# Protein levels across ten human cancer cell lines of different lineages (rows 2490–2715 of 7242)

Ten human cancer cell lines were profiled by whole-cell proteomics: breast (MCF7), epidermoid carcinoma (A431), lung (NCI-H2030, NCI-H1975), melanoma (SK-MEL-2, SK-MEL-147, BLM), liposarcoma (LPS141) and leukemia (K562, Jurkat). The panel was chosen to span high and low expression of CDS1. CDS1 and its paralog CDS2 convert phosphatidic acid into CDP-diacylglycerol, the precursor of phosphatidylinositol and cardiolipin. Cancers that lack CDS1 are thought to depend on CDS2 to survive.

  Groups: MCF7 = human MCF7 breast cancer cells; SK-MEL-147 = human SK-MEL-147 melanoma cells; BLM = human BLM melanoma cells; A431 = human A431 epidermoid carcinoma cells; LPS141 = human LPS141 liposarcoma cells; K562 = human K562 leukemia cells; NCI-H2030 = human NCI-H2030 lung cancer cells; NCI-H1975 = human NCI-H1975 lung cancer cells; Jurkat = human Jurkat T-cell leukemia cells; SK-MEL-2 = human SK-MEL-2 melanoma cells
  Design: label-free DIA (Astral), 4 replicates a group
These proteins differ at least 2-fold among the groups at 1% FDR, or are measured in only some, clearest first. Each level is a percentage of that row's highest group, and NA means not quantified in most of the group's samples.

gene	protein_name	MCF7	SK-MEL-147	BLM	A431	LPS141	K562	NCI-H2030	NCI-H1975	Jurkat	SK-MEL-2
MADD	MAP kinase-activating death domain protein	100	33	30	30	39	55	27	41	44	52
TPRG1L	Tumor protein p63-regulated gene 1-like protein	100	48	87	69	69	18	28	89	39	82
PTK2B	Protein-tyrosine kinase 2-beta	NA	NA	NA	100	NA	47	NA	15	33	NA
SORBS2	Sorbin and SH3 domain-containing protein 2	NA	100	NA	NA	88	NA	NA	NA	7	24
SEC16A	Protein transport protein Sec16A	100	36	68	39	46	58	43	57	70	50
PPIF	Peptidyl-prolyl cis-trans isomerase F, mitochondrial	56	39	100	53	30	62	30	37	30	47
DYNC1LI1	Cytoplasmic dynein 1 light intermediate chain 1	61	67	100	39	86	76	55	95	72	68
FBLIM1	Filamin-binding LIM protein 1	16	61	NA	63	100	NA	NA	21	NA	NA
RUNDC1	RUN domain-containing protein 1	100	NA	14	56	11	11	19	NA	31	18
ADAM15	Disintegrin and metalloproteinase domain-containing protein 15	44	45	27	93	24	21	51	100	29	20
BBX	HMG box transcription factor BBX	26	43	68	100	60	23	51	81	43	58
SKA1	SKA complex subunit 1	20	55	100	83	50	98	54	60	53	26
OGFOD3	2-oxoglutarate and iron-dependent oxygenase domain-containing protein 3	42	52	58	18	100	32	19	56	29	39
SUGP2	SURP and G-patch domain-containing protein 2	51	36	51	39	61	76	67	84	41	100
MECP2	Methyl-CpG-binding protein 2	100	32	60	38	52	75	33	79	40	51
NT5DC2	5'-nucleotidase domain-containing protein 2	96	94	38	31	77	60	31	86	100	42
ENSA	Alpha-endosulfine	87	54	48	40	100	75	33	55	53	20
INPP1	Inositol polyphosphate 1-phosphatase	20	57	93	94	100	56	NA	NA	NA	56
DNAJB12	DnaJ homolog subfamily B member 12	73	64	100	54	42	30	67	75	36	57
AIFM2	Ferroptosis suppressor protein 1	41	44	96	45	41	30	100	60	NA	59
TUFM	Elongation factor Tu, mitochondrial	66	58	42	54	34	99	64	50	33	100
ATP2C1	Calcium-transporting ATPase type 2C member 1	41	60	50	92	100	21	30	77	43	67
HNRNPCL1/HNRNPCL3/HNRNPCL4	Heterogeneous nuclear ribonucleoprotein C-like 1	100	64	14	52	23	49	39	56	65	46
PDLIM2	PDZ and LIM domain protein 2	27	52	100	72	64	NA	64	17	68	22
RPE/RPEL1	Ribulose-phosphate 3-epimerase	52	34	40	28	28	25	100	29	27	43
PHLDB3	Pleckstrin homology-like domain family B member 3	53	14	13	68	36	21	23	NA	100	23
FOXA1	Hepatocyte nuclear factor 3-alpha	100	NA	NA	5	NA	NA	16	NA	NA	NA
FEZ2	Fasciculation and elongation protein zeta-2	27	22	29	20	27	20	100	36	NA	44
UBE2R2	Ubiquitin-conjugating enzyme E2 R2	74	54	74	55	68	43	26	51	100	56
MAN2A2	Alpha-mannosidase 2x	100	22	40	37	25	50	82	27	23	63
RBP1	Retinol-binding protein 1	NA	100	NA	NA	8	NA	NA	NA	NA	NA
SCML2	Sex comb on midleg-like protein 2	26	35	40	NA	32	74	63	33	100	32
TACC3	Transforming acidic coiled-coil-containing protein 3	37	33	71	35	33	100	55	37	63	40
ABHD10	Palmitoyl-protein thioesterase ABHD10, mitochondrial	39	74	63	75	74	30	36	91	100	83
RREB1	Ras-responsive element-binding protein 1	51	29	26	55	49	100	29	35	45	36
MARK3	MAP/microtubule affinity-regulating kinase 3	100	59	73	34	29	56	55	43	35	57
VPS36	Vacuolar protein-sorting-associated protein 36	55	43	46	30	58	100	99	30	87	47
ABHD12	Lysophosphatidylserine lipase ABHD12	100	37	48	28	52	28	32	56	29	71
GSK3B	Glycogen synthase kinase-3 beta	75	64	71	100	85	31	40	72	69	74
FAM118A	Protein FAM118A	40	36	33	50	25	85	17	23	100	20
ASAP1	Arf-GAP with SH3 domain, ANK repeat and PH domain-containing protein 1	35	67	90	63	100	37	53	67	27	73
CAPN5	Calpain-5	72	46	34	16	44	NA	25	100	31	20
PRMT3	Protein arginine N-methyltransferase 3	37	64	93	100	52	83	38	88	64	45
ARFGAP1	ADP-ribosylation factor GTPase-activating protein 1	100	83	54	32	47	40	67	53	36	62
PPP2R5E	Serine/threonine-protein phosphatase 2A 56 kDa regulatory subunit epsilon isoform	100	59	62	37	40	28	57	87	45	39
ZNF148	Zinc finger protein 148	61	72	81	100	68	28	32	71	64	60
NIPBL	Nipped-B-like protein	68	68	50	84	97	76	60	100	69	34
PPTC7	Protein phosphatase PTC7 homolog	26	61	44	35	33	22	54	39	55	100
NKAP	NF-kappa-B-activating protein	65	27	33	70	59	90	75	100	62	62
OSBPL1A	Oxysterol-binding protein-related protein 1	46	52	47	100	42	NA	17	53	56	66
MTA2	Metastasis-associated protein MTA2	56	74	80	62	62	84	31	100	87	61
DHX16	Pre-mRNA-splicing factor ATP-dependent RNA helicase DHX16	49	55	39	100	57	61	59	59	84	52
STAM2	Signal transducing adapter molecule 2	90	58	54	59	56	31	100	44	31	62
MTMR11	Myotubularin-related protein 11	NA	93	87	73	80	99	44	36	15	100
NSRP1	Nuclear speckle splicing regulatory protein 1	25	55	78	57	68	94	59	100	56	35
TMEM230	Transmembrane protein 230	44	100	35	56	34	25	65	84	49	98
AAMP	Angio-associated migratory cell protein	80	73	97	59	40	31	100	42	70	64
CUL3	Cullin-3	100	79	94	47	79	38	39	32	87	60
MASTL	Serine/threonine-protein kinase greatwall	35	76	100	44	44	42	95	49	35	67
ZNRD2	Protein ZNRD2	44	100	59	39	28	38	21	86	34	27
TMSB10	Thymosin beta-10	94	73	100	46	77	18	63	81	9	19
CASP6	Caspase-6	81	51	32	55	53	100	32	38	93	28
TDP2	Tyrosyl-DNA phosphodiesterase 2	27	36	47	25	36	71	100	32	52	23
IREB2	Iron-responsive element-binding protein 2	56	33	34	22	70	53	50	35	91	100
RICTOR	Rapamycin-insensitive companion of mTOR	42	62	46	70	73	60	54	100	43	32
PHF2	Lysine-specific demethylase PHF2	100	47	35	33	45	18	34	35	56	21
DCP1B	mRNA-decapping enzyme 1B	51	28	40	NA	100	31	15	17	56	28
ACAP1	Arf-GAP with coiled-coil, ANK repeat and PH domain-containing protein 1	NA	NA	NA	NA	NA	6	NA	NA	100	NA
FASTKD1	FAST kinase domain-containing protein 1, mitochondrial	16	26	24	25	24	100	31	42	44	44
BAG5	BAG family molecular chaperone regulator 5	100	74	68	31	43	32	94	35	76	55
BUB1B	Mitotic checkpoint serine/threonine-protein kinase BUB1 beta	32	62	70	89	94	100	73	39	96	71
HBS1L	HBS1-like protein	54	33	66	65	69	100	85	68	91	53
ZNF622	Cytoplasmic 60S subunit biogenesis factor ZNF622	36	100	79	71	66	95	84	53	61	95
PAK2	Serine/threonine-protein kinase PAK 2	97	54	54	89	47	62	39	100	97	58
EPN2	Epsin-2	90	17	34	49	47	21	100	87	NA	74
WIPF1	WAS/WASL-interacting protein family member 1	14	36	NA	NA	58	16	NA	NA	95	100
POLDIP3	Polymerase delta-interacting protein 3	33	50	46	70	64	55	61	48	83	100
KCT2	Keratinocyte-associated transmembrane protein 2	88	44	56	100	72	29	43	64	12	80
MOB2	MOB kinase activator 2	34	100	63	40	26	54	16	56	54	77
PIGO	GPI ethanolamine phosphate transferase 3, catalytic subunit	100	15	32	40	26	NA	12	12	NA	39
AMFR	E3 ubiquitin-protein ligase AMFR	29	100	69	68	53	61	61	68	53	53
NCK2	Cytoplasmic protein NCK2	36	100	43	32	53	42	25	22	42	71
PPP6R1	Serine/threonine-protein phosphatase 6 regulatory subunit 1	34	41	56	43	45	76	35	37	100	65
CELF2	CUGBP Elav-like family member 2	NA	NA	NA	100	14	47	NA	NA	86	70
CIT	Citron Rho-interacting kinase	45	60	100	59	48	37	36	50	46	74
NHS	Actin remodeling regulator NHS	21	100	82	35	12	NA	NA	96	NA	NA
FDPS	Farnesyl pyrophosphate synthase	45	75	49	52	37	55	86	44	100	26
FN3KRP	Ketosamine-3-kinase	52	46	46	49	67	87	27	65	80	100
POMP	Proteasome maturation protein	21	97	50	74	31	100	77	25	96	50
CHKA	Choline kinase alpha	37	37	42	24	45	21	17	100	31	22
NMRAL1	NmrA-like family domain-containing protein 1	80	27	77	84	16	76	42	76	100	76
HPSE	Heparanase	NA	39	68	54	70	NA	57	100	NA	15
URGCP	Up-regulator of cell proliferation	37	49	87	77	35	28	63	100	56	48
EMC9	ER membrane protein complex subunit 9	100	23	23	33	43	16	62	46	31	32
RABGGTA	Geranylgeranyl transferase type-2 subunit alpha	85	88	41	36	72	34	87	51	89	100
STARD13	StAR-related lipid transfer protein 13	25	100	49	15	45	NA	24	21	NA	24
COA6	Cytochrome c oxidase assembly factor 6 homolog	58	24	47	28	30	100	56	88	57	50
SNX8	Sorting nexin-8	42	45	48	82	98	29	56	49	55	100
STX8	Syntaxin-8	63	59	72	41	52	29	70	100	52	32
PTBP3	Polypyrimidine tract-binding protein 3	56	25	31	76	50	100	28	61	51	30
B3GAT3	Galactosylgalactosylxylosylprotein 3-beta-glucuronosyltransferase 3	68	67	34	30	40	39	70	54	57	100
CYP1B1	Cytochrome P450 1B1	9	NA	NA	NA	NA	NA	100	79	NA	NA
LRCH4	Leucine-rich repeat and calponin homology domain-containing protein 4	68	43	27	33	23	100	44	45	38	49
ANO6	Anoctamin-6	32	59	45	85	86	45	77	100	92	80
FASTKD2	FAST kinase domain-containing protein 2, mitochondrial	36	71	100	40	37	40	43	70	53	62
KANK1	KN motif and ankyrin repeat domain-containing protein 1	11	15	16	12	21	NA	14	34	NA	100
SPIRE1	Protein spire homolog 1	43	34	80	56	100	30	77	54	19	60
RABL2A/RABL2B	Rab-like protein 2A	20	33	36	100	35	19	53	55	83	14
FAS	Tumor necrosis factor receptor superfamily member 6	7	6	NA	100	29	NA	21	NA	41	8
MZB1	Marginal zone B- and B1-cell-specific protein	2	NA	NA	NA	NA	NA	NA	NA	100	NA
TFB1M	Dimethyladenosine transferase 1, mitochondrial	27	59	46	48	41	100	33	20	69	95
PSTPIP2	Proline-serine-threonine phosphatase-interacting protein 2	19	22	NA	51	29	100	9	NA	NA	NA
MTMR6	Phosphatidylinositol-3,5-bisphosphate 3-phosphatase MTMR6	50	89	70	58	100	58	72	67	68	24
COA1	Cytochrome c oxidase assembly factor 1 homolog	30	25	53	17	36	100	49	28	52	47
CYB5R2	NADH-cytochrome b5 reductase 2	NA	90	NA	NA	NA	33	NA	15	NA	100
MPDZ	Multiple PDZ domain protein	32	31	NA	NA	59	23	85	NA	NA	100
PRSS8	Prostasin	100	NA	NA	36	NA	10	NA	NA	NA	NA
GAPVD1	GTPase-activating protein and VPS9 domain-containing protein 1	90	62	56	45	49	100	38	80	53	81
MARS2	Methionine--tRNA ligase, mitochondrial	74	66	48	42	27	63	40	58	100	88
CMPK2	UMP-CMP kinase 2, mitochondrial	NA	13	NA	NA	27	74	NA	NA	100	15
SMARCA2	SWI/SNF-related matrix-associated actin-dependent regulator of chromatin subfamily A member 2	70	46	70	26	56	76	NA	20	39	100
BRIP1	Fanconi anemia group J protein	100	27	24	25	32	20	15	25	22	16
KIF4A	Chromosome-associated kinesin KIF4A	41	47	93	55	97	58	85	100	62	47
KATNAL2	Katanin p60 ATPase-containing subunit A-like 2	80	23	48	90	44	100	63	98	52	55
BTN3A3/BTN3A1/BTN3A2	Butyrophilin subfamily 3 member A3	NA	28	NA	21	39	NA	13	68	93	100
ZC3H11A	Zinc finger CCCH domain-containing protein 11A	38	69	50	40	36	71	32	42	100	60
ANK3	Ankyrin-3	100	17	NA	12	6	13	NA	NA	NA	NA
STAP2	Signal-transducing adaptor protein 2	76	12	NA	100	14	NA	NA	15	NA	NA
ASB1	Ankyrin repeat and SOCS box protein 1	45	61	100	19	97	39	79	45	69	52
NEBL	Nebulette	100	NA	NA	NA	NA	37	74	11	NA	NA
TCAF1	TRPM8 channel-associated factor 1	69	95	94	100	83	84	41	84	32	93
PTPN23	Tyrosine-protein phosphatase non-receptor type 23	53	78	73	39	59	67	45	65	44	100
NUDT4/NUDT4B	Diphosphoinositol polyphosphate phosphohydrolase 2	26	27	16	28	25	100	17	30	24	88
PDXP	Chronophin	28	41	28	15	42	78	41	36	100	57
DRAM2	DNA damage-regulated autophagy modulator protein 2	NA	NA	10	100	30	9	6	11	13	15
IARS1	Isoleucine--tRNA ligase, cytoplasmic	53	58	70	41	65	100	57	90	75	61
SUV39H1	Histone-lysine N-methyltransferase SUV39H1	25	66	41	58	28	69	25	54	29	100
BRF1	Transcription factor IIIB 90 kDa subunit	100	62	87	25	42	26	97	27	48	59
DIMT1	Dimethyladenosine transferase	40	86	91	50	48	65	72	57	100	59
HOOK3	Protein Hook homolog 3	30	100	82	58	86	57	51	85	71	93
PINX1	PIN2/TERF1-interacting telomerase inhibitor 1	28	61	53	41	58	54	45	33	100	63
SLC7A11	Cystine/glutamate transporter	NA	19	50	37	100	37	51	NA	19	30
TRIM25	E3 ubiquitin/ISG15 ligase TRIM25	100	47	58	91	69	56	37	52	35	63
USP13	Ubiquitin carboxyl-terminal hydrolase 13	68	93	100	70	82	NA	20	48	75	90
PPP4R1	Serine/threonine-protein phosphatase 4 regulatory subunit 1	44	60	92	100	70	89	72	69	39	48
LRCH3	DISP complex protein LRCH3	42	100	97	53	71	71	49	65	21	87
WDR55	WD repeat-containing protein 55	34	55	32	49	25	43	69	45	43	100
ARFIP1	Arfaptin-1	100	75	56	87	74	52	31	63	53	96
ACYP2	Acylphosphatase-2	100	23	35	78	82	24	62	74	68	37
DARS1	Aspartate--tRNA ligase, cytoplasmic	70	67	68	97	56	100	93	75	84	39
HNRNPH2	Heterogeneous nuclear ribonucleoprotein H2	47	31	22	37	40	40	100	77	19	41
OBI1	ORC ubiquitin ligase 1	19	91	39	100	97	33	54	56	99	22
POFUT1	GDP-fucose protein O-fucosyltransferase 1	34	56	91	78	56	45	100	66	23	71
RAB7A	Ras-related protein Rab-7a	42	52	57	100	50	32	33	39	35	81
SLC38A1	Sodium-coupled neutral amino acid symporter 1	100	50	82	81	69	47	17	22	45	62
IRF6	Interferon regulatory factor 6	5	NA	NA	100	NA	NA	NA	NA	NA	NA
COL5A2	Collagen alpha-2(V) chain	11	9	17	NA	100	NA	NA	NA	NA	NA
TTF1	Transcription termination factor 1	38	55	46	27	27	41	30	26	100	47
ATP11B	Phospholipid-transporting ATPase IF	29	42	42	80	35	100	43	71	86	50
SYAP1	Synapse-associated protein 1	84	89	50	85	45	95	75	100	37	61
SNX12	Sorting nexin-12	48	44	57	35	40	44	100	54	27	44
FAM83A	Protein FAM83A	NA	NA	NA	9	NA	100	NA	6	NA	NA
CNNM4	Metal transporter CNNM4	100	22	28	34	18	NA	34	16	20	23
FANCI	Fanconi anemia group I protein	71	53	56	65	100	60	79	42	95	98
TRADD	Tumor necrosis factor receptor type 1-associated DEATH domain protein	69	48	31	73	33	56	100	84	36	36
NCAPH	Condensin complex subunit 2	37	59	100	59	60	52	63	51	59	56
BNIP3L	BCL2/adenovirus E1B 19 kDa protein-interacting protein 3-like	29	25	25	10	17	16	54	100	16	19
TSR1	Pre-rRNA-processing protein TSR1 homolog	38	82	92	53	58	66	61	100	64	81
GLB1	Beta-galactosidase	92	54	37	34	75	89	44	80	41	100
TTYH3	Protein tweety homolog 3	35	100	33	56	97	NA	15	51	NA	33
NAT10	RNA cytidine acetyltransferase	50	66	85	74	47	81	33	77	100	51
CUL5	Cullin-5	44	42	74	37	64	77	45	100	36	NA
PKP4	Plakophilin-4	72	45	100	96	66	42	55	70	28	64
CEP97	Centrosomal protein of 97 kDa	28	55	100	85	96	37	75	61	81	79
CCNDBP1	Cyclin-D1-binding protein 1	27	50	23	87	100	67	37	44	41	58
RAB32	Ras-related protein Rab-32	39	38	68	32	42	15	24	77	NA	100
TBCB	Tubulin-folding cofactor B	52	60	72	34	52	23	100	47	62	43
NOTCH2	Neurogenic locus notch homolog protein 2	33	34	53	100	63	NA	31	51	26	83
SH3GL1	Endophilin-A2	55	66	53	50	86	48	66	100	19	47
PSME4	Proteasome activator complex subunit 4	53	82	63	77	69	79	84	85	35	100
RAD23B	UV excision repair protein RAD23 homolog B	96	51	75	79	44	68	73	100	38	63
KDSR	3-ketodihydrosphingosine reductase	21	100	83	88	71	31	42	62	41	85
IRF3	Interferon regulatory factor 3	70	34	33	100	40	64	59	55	70	27
PIN4	Peptidyl-prolyl cis-trans isomerase NIMA-interacting 4	26	52	100	37	33	40	91	32	33	32
CASP7	Caspase-7	94	78	32	90	100	NA	29	27	83	49
UNK	RING finger protein unkempt homolog	84	44	29	75	93	47	55	49	100	72
KLHL18	Kelch-like protein 18	NA	33	49	14	21	100	21	44	56	22
ZFYVE16	Zinc finger FYVE domain-containing protein 16	58	55	58	49	73	30	71	57	23	100
NIPSNAP2	Protein NipSnap homolog 2	28	28	53	100	49	65	59	51	44	54
ABCG2	Broad substrate specificity ATP-binding cassette transporter ABCG2	73	9	NA	11	19	NA	NA	100	NA	14
LAMA5	Laminin subunit alpha-5	34	NA	32	41	NA	NA	100	13	NA	41
SLIT1	Slit homolog 1 protein	36	38	37	90	43	NA	44	100	26	58
NCOA3	Nuclear receptor coactivator 3	100	33	44	48	35	46	53	43	25	35
ARHGAP19	Rho GTPase-activating protein 19	17	11	15	17	20	44	31	12	100	NA
NCDN	Neurochondrin	79	43	93	31	73	51	55	94	47	100
USP28	Ubiquitin carboxyl-terminal hydrolase 28	17	23	68	59	34	45	43	100	17	45
ARPC5L	Actin-related protein 2/3 complex subunit 5-like protein	90	100	61	46	50	29	41	76	29	86
ZNF451	E3 SUMO-protein ligase ZNF451	30	37	32	41	32	100	35	38	49	23
AP2A2	AP-2 complex subunit alpha-2	52	72	100	71	43	34	70	62	59	67
ADNP	Activity-dependent neuroprotector homeobox protein	100	52	39	33	39	37	48	33	36	49
C1orf52	UPF0690 protein C1orf52	21	100	58	49	57	77	46	28	74	66
METTL15	12S rRNA N(4)-cytidine methyltransferase METTL15	41	78	100	44	36	52	20	67	64	44
CARM1	Histone-arginine methyltransferase CARM1	59	57	40	41	37	67	63	100	72	40
PPP1R14B	Protein phosphatase 1 regulatory subunit 14B	48	100	35	37	37	51	39	85	54	23
MCUB	Calcium uniporter regulatory subunit MCUb, mitochondrial	45	50	69	45	44	19	NA	100	45	NA
DRG2	Developmentally-regulated GTP-binding protein 2	73	39	84	71	67	44	92	83	100	75
SLC25A40	Mitochondrial glutathione transporter SLC25A40	77	23	31	35	46	100	38	65	62	65
FAHD2A/FAHD2B	Oxaloacetate tautomerase FAHD2A, mitochondrial	42	33	36	45	61	100	49	49	70	83
CD70	CD70 antigen	NA	NA	NA	NA	100	NA	NA	60	NA	8
ITGA4	Integrin alpha-4	NA	25	49	NA	42	NA	NA	NA	100	25
SUPT16H	FACT complex subunit SPT16	52	100	59	44	62	51	83	77	100	57
TRIT1	tRNA dimethylallyltransferase	27	28	39	63	34	100	44	23	43	41
PDCD6IP	Programmed cell death 6-interacting protein	64	51	95	43	66	100	52	75	46	57
PRCP	Lysosomal Pro-X carboxypeptidase	36	42	52	44	43	50	100	78	78	76
RAB3A	Ras-related protein Rab-3A	13	11	100	16	16	3	8	6	20	11
ANKRD16	Ankyrin repeat domain-containing protein 16	80	46	58	76	21	100	94	36	72	93
PDIA6	Protein disulfide-isomerase A6	68	76	39	90	66	48	100	47	38	59
WDR73	Integrator complex assembly factor WDR73	90	59	73	23	56	85	66	51	79	100
LGMN	Legumain	21	14	29	83	81	NA	100	57	16	63
SPTY2D1	Protein SPT2 homolog	47	91	100	75	46	40	29	82	55	59
YTHDC2	3'-5' RNA helicase YTHDC2	34	48	68	74	92	61	NA	76	69	100
MTHFD1L	Monofunctional C1-tetrahydrofolate synthase, mitochondrial	39	62	43	73	77	76	69	44	100	75
CMPK1	UMP-CMP kinase	35	75	54	60	40	100	49	65	46	54
SEZ6L2	Seizure 6-like protein 2	52	NA	NA	36	26	NA	100	13	NA	13
MORC3	MORC family CW-type zinc finger protein 3	48	65	48	83	66	100	51	51	34	72
ROCK1	Rho-associated protein kinase 1	66	53	97	81	51	65	39	60	100	44